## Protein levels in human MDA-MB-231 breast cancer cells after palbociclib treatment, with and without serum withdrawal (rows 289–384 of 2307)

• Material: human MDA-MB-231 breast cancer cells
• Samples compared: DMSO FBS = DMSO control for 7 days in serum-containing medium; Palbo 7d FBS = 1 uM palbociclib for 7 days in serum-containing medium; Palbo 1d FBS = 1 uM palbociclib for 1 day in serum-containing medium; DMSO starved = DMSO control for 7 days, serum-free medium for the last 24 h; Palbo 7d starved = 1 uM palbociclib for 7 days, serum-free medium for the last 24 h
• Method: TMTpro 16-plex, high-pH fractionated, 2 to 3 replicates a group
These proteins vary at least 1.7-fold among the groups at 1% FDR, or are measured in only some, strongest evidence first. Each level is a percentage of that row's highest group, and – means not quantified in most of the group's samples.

| gene | protein id | name | DMSO FBS | Palbo 7d FBS | Palbo 1d FBS | DMSO starved | Palbo 7d starved |
| --- | --- | --- | --- | --- | --- | --- | --- |
| NKAPD1 | Q6ZUT1 | Uncharacterized protein NKAPD1 | 100 | 29 | 92 | 80 | 33 |
| MIS18BP1 | Q6P0N0 | Mis18-binding protein 1 | 100 | 35 | 39 | 81 | 34 |
| CENPQ | Q7L2Z9 | Centromere protein Q | 100 | 34 | 42 | 88 | 35 |
| VEZF1 | Q14119 | Vascular endothelial zinc finger 1 | 92 | 33 | 66 | 100 | 37 |
| ENTPD3 | O75355 | Ectonucleoside triphosphate diphosphohydrolase 3 | 35 | 100 | 28 | 36 | 90 |
| NSMCE4A | Q9NXX6 | Non-structural maintenance of chromosomes element 4 homolog A | 100 | 36 | 79 | 97 | 36 |
| RIOX2 | Q8IUF8 | Ribosomal oxygenase 2 | 90 | 31 | 100 | 75 | 32 |
| PLSCR3 | Q9NRY6 | Phospholipid scramblase 3 | 33 | 100 | 45 | 34 | 89 |
| SLC2A3 | P11169 | Solute carrier family 2, facilitated glucose transporter member 3 | 34 | 100 | 34 | 43 | 90 |
| RNASEH2A | O75792 | Ribonuclease H2 subunit A | 98 | 35 | 71 | 100 | 39 |
| PEX11B | O96011 | Peroxisomal membrane protein 11B | 35 | 91 | 42 | 42 | 100 |
| NOLC1 | Q14978 | Nucleolar and coiled-body phosphoprotein 1 | 100 | 32 | 91 | 67 | 31 |
| SPOUT1 | Q5T280 | 28S rRNA (uridine-N(3))-methyltransferase | 100 | 32 | 88 | 89 | 38 |
| MELTF | P08582 | Melanotransferrin | 34 | 97 | 33 | 38 | 100 |
| SLC25A1 | P53007 | Tricarboxylate transport protein, mitochondrial | 30 | 95 | 29 | 37 | 100 |
| LOXL4 | Q96JB6 | Lysyl oxidase homolog 4 | 32 | 91 | 39 | 40 | 100 |
| AMD1 | P17707 | S-adenosylmethionine decarboxylase proenzyme | 100 | 42 | 77 | 55 | 30 |
| IDI1 | Q13907 | Isopentenyl-diphosphate Delta-isomerase 1 | 35 | 99 | 37 | 65 | 100 |
| DDX55 | Q8NHQ9 | ATP-dependent RNA helicase DDX55 | 100 | 32 | 87 | 80 | 32 |
| SIRT1 | Q96EB6 | NAD-dependent protein deacetylase sirtuin-1 | 100 | 35 | 73 | 94 | 39 |
| MORF4L2 | Q15014 | Mortality factor 4-like protein 2 | 100 | 35 | 75 | 86 | 33 |
| UGCG | Q16739 | Ceramide glucosyltransferase | 32 | 100 | 34 | 34 | 60 |
| H3-7 | Q5TEC6 | Histone H3-7 | 100 | 20 | 49 | 85 | 24 |
| POLR3G | O15318 | DNA-directed RNA polymerase III subunit RPC7 | 100 | 34 | 79 | 62 | 29 |
| STXBP6 | Q8NFX7 | Syntaxin-binding protein 6 | 44 | 100 | 51 | 35 | 93 |
| PLK1 | P53350 | Serine/threonine-protein kinase PLK1 | 100 | 38 | 30 | 73 | 32 |
| FKBP5 | Q13451 | Peptidyl-prolyl cis-trans isomerase FKBP5 | 100 | 36 | 80 | 92 | 38 |
| TCIRG1 | Q13488 | V-type proton ATPase 116 kDa subunit a 3 | 34 | 100 | 30 | 38 | 95 |
| USP36 | Q9P275 | Ubiquitin carboxyl-terminal hydrolase 36 | 100 | 38 | 84 | 73 | 36 |
| KIN | O60870 | DNA/RNA-binding protein KIN17 | 100 | 36 | 82 | 89 | 35 |
| TAX1BP1 | Q86VP1 | Tax1-binding protein 1 | 40 | 100 | 32 | 33 | 63 |
| ACAA1 | P09110 | 3-ketoacyl-CoA thiolase, peroxisomal | 35 | 94 | 39 | 38 | 100 |
| CCDC82 | Q8N4S0 | Coiled-coil domain-containing protein 82 | 82 | 34 | 54 | 100 | 40 |
| PCIF1 | Q9H4Z3 | mRNA (2'-O-methyladenosine-N(6)-)-methyltransferase | 90 | 36 | 86 | 100 | 43 |
| TCF12 | Q99081 | Transcription factor 12 | 100 | 33 | 68 | 82 | 37 |
| LLGL2 | Q6P1M3 | LLGL scribble cell polarity complex component 2 | 34 | 100 | 30 | 50 | 97 |
| VPS72 | Q15906 | Vacuolar protein sorting-associated protein 72 homolog | 98 | 36 | 86 | 100 | 41 |
| POLE4 | Q9NR33 | DNA polymerase epsilon subunit 4 | 100 | 31 | 76 | 78 | 36 |
| CSPP1 | Q1MSJ5 | Centrosome and spindle pole-associated protein 1 | 100 | 38 | 69 | 81 | 35 |
| SCEL | O95171 | Sciellin | 26 | 100 | 20 | 29 | 93 |
| GABPB1 | Q06547 | GA-binding protein subunit beta-1 | 99 | 32 | 74 | 100 | 34 |
| ALDH2 | P05091 | Aldehyde dehydrogenase, mitochondrial | 36 | 98 | 41 | 42 | 100 |
| NCAPH | Q15003 | Condensin complex subunit 2 | 100 | 37 | 62 | 90 | 36 |
| SYNPO | Q8N3V7 | Synaptopodin | 35 | 100 | 48 | 38 | 100 |
| IMP4 | Q96G21 | U3 small nucleolar ribonucleoprotein protein IMP4 | 100 | 34 | 87 | 79 | 38 |
| KAT7 | O95251 | Histone acetyltransferase KAT7 | 100 | 36 | 73 | 98 | 41 |
| FANCD2 | Q9BXW9 | Fanconi anemia group D2 protein | 100 | 36 | 47 | 94 | 37 |
| H3-3A | P84243 | Histone H3.3 | 100 | 19 | 57 | 90 | 24 |
| DNTTIP2 | Q5QJE6 | Deoxynucleotidyltransferase terminal-interacting protein 2 | 100 | 34 | 74 | 81 | 36 |
| NOL7 | Q9UMY1 | U3 small nucleolar RNA-associated protein NOL7 | 100 | 37 | 78 | 82 | 36 |
| KIF22 | Q14807 | Kinesin-like protein KIF22 | 100 | 40 | 34 | 86 | 38 |
| HFE | Q30201 | Hereditary hemochromatosis protein | 34 | 100 | 40 | 47 | 93 |
| GPATCH11 | Q8N954 | G patch domain-containing protein 11 | 100 | 34 | 76 | 87 | 33 |
| PSIP1 | O75475 | PC4 and SFRS1-interacting protein | 86 | 30 | 70 | 100 | 31 |
| DDX52 | Q9Y2R4 | Probable ATP-dependent RNA helicase DDX52 | 100 | 32 | 79 | 79 | 34 |
| PARP2 | Q9UGN5 | Poly [ADP-ribose] polymerase 2 | 100 | 39 | 65 | 90 | 36 |
| LRP1 | Q07954 | Prolow-density lipoprotein receptor-related protein 1 | 34 | 100 | 41 | 43 | 84 |
| NQO1 | P15559 | NAD(P)H dehydrogenase [quinone] 1 | 57 | 35 | 68 | 100 | 45 |
| ABT1 | Q9ULW3 | Activator of basal transcription 1 | 100 | 35 | 87 | 82 | 37 |
| MXRA8 | Q9BRK3 | Matrix remodeling-associated protein 8 | 32 | 100 | 30 | 34 | 65 |
| RNASEH2C | Q8TDP1 | Ribonuclease H2 subunit C | 99 | 36 | 81 | 100 | 41 |
| RMDN2 | Q96LZ7 | Regulator of microtubule dynamics protein 2 | 35 | 93 | 37 | 38 | 100 |
| USP22 | Q9UPT9 | Ubiquitin carboxyl-terminal hydrolase 22 | 100 | 35 | 75 | 78 | 40 |
| GNG5 | P63218 | Guanine nucleotide-binding protein G(I)/G(S)/G(O) subunit gamma-5 | 41 | 48 | 36 | 100 | 52 |
| DCAF13 | Q9NV06 | DDB1- and CUL4-associated factor 13 | 100 | 36 | 77 | 76 | 39 |
| CLDN1 | O95832 | Claudin-1 | 31 | 100 | 28 | 32 | 70 |
| IL1RAP | Q9NPH3 | Interleukin-1 receptor accessory protein | 39 | 100 | 34 | 36 | 69 |
| PARP1 | P09874 | Poly [ADP-ribose] polymerase 1 | 100 | 33 | 82 | 92 | 35 |
| CDK1 | P06493 | Cyclin-dependent kinase 1 | 100 | 35 | 57 | 95 | 35 |
| MBD3 | O95983 | Methyl-CpG-binding domain protein 3 | 100 | 34 | 78 | 91 | 33 |
| ZSCAN26 | Q16670 | Zinc finger and SCAN domain-containing protein 26 | 93 | 33 | 80 | 100 | 37 |
| DDX18 | Q9NVP1 | ATP-dependent RNA helicase DDX18 | 100 | 34 | 95 | 80 | 34 |
| PLEKHB2 | Q96CS7 | Pleckstrin homology domain-containing family B member 2 | 36 | 100 | 35 | 37 | 68 |
| GSTK1 | Q9Y2Q3 | Glutathione S-transferase kappa 1 | 35 | 92 | 43 | 41 | 100 |
| PIEZO1 | Q92508 | Piezo-type mechanosensitive ion channel component 1 | 35 | 100 | 35 | 37 | 92 |
| SCARB1 | Q8WTV0 | Scavenger receptor class B member 1 | 47 | 99 | 53 | 37 | 100 |
| CCPG1 | Q9ULG6 | Cell cycle progression protein 1 | 39 | 100 | 37 | 41 | 80 |
| ASPM | Q8IZT6 | Abnormal spindle-like microcephaly-associated protein | 100 | 40 | 35 | 84 | 34 |
| SMC1A | Q14683 | Structural maintenance of chromosomes protein 1A | 100 | 36 | 72 | 96 | 36 |
| CARS2 | Q9HA77 | Probable cysteine--tRNA ligase, mitochondrial | 46 | 100 | 40 | 38 | 98 |
| CRAT | P43155 | Carnitine O-acetyltransferase | 37 | 93 | 38 | 44 | 100 |
| PAM | P19021 | Peptidyl-glycine alpha-amidating monooxygenase | 35 | 100 | 36 | 35 | 74 |
| BUD23 | O43709 | 18S rRNA (guanine-N(7))-methyltransferase | 100 | 36 | 83 | 86 | 40 |
| RAB27B | O00194 | Ras-related protein Rab-27B | 39 | 92 | 37 | 51 | 100 |
| NOL10 | Q9BSC4 | Nucleolar protein 10 | 100 | 38 | 89 | 80 | 38 |
| SLBP | Q14493 | Histone RNA hairpin-binding protein | 100 | 39 | 40 | 80 | 35 |
| PNMA2 | Q9UL42 | Paraneoplastic antigen Ma2 | 34 | 100 | 38 | 39 | 91 |
| NCAPG2 | Q86XI2 | Condensin-2 complex subunit G2 | 100 | 39 | 52 | 93 | 38 |
| PLD1 | Q13393 | Phospholipase D1 | 34 | 100 | 35 | 43 | 83 |
| TSPAN8 | P19075 | Tetraspanin-8 | 37 | 96 | 39 | 49 | 100 |
| PTPRS | Q13332 | Receptor-type tyrosine-protein phosphatase S | 33 | 100 | 34 | 44 | 91 |
| MAOA | P21397 | Amine oxidase [flavin-containing] A | 39 | 100 | 42 | 38 | 93 |
| RFC2 | P35250 | Replication factor C subunit 2 | 100 | 38 | 67 | 97 | 39 |
| LMNB1 | P20700 | Lamin-B1 | 99 | 33 | 68 | 100 | 36 |
| POLR1G | O15446 | DNA-directed RNA polymerase I subunit RPA34 | 100 | 35 | 88 | 71 | 37 |
| BNIP3 | Q12983 | BCL2/adenovirus E1B 19 kDa protein-interacting protein 3 | 37 | 100 | 31 | 33 | 58 |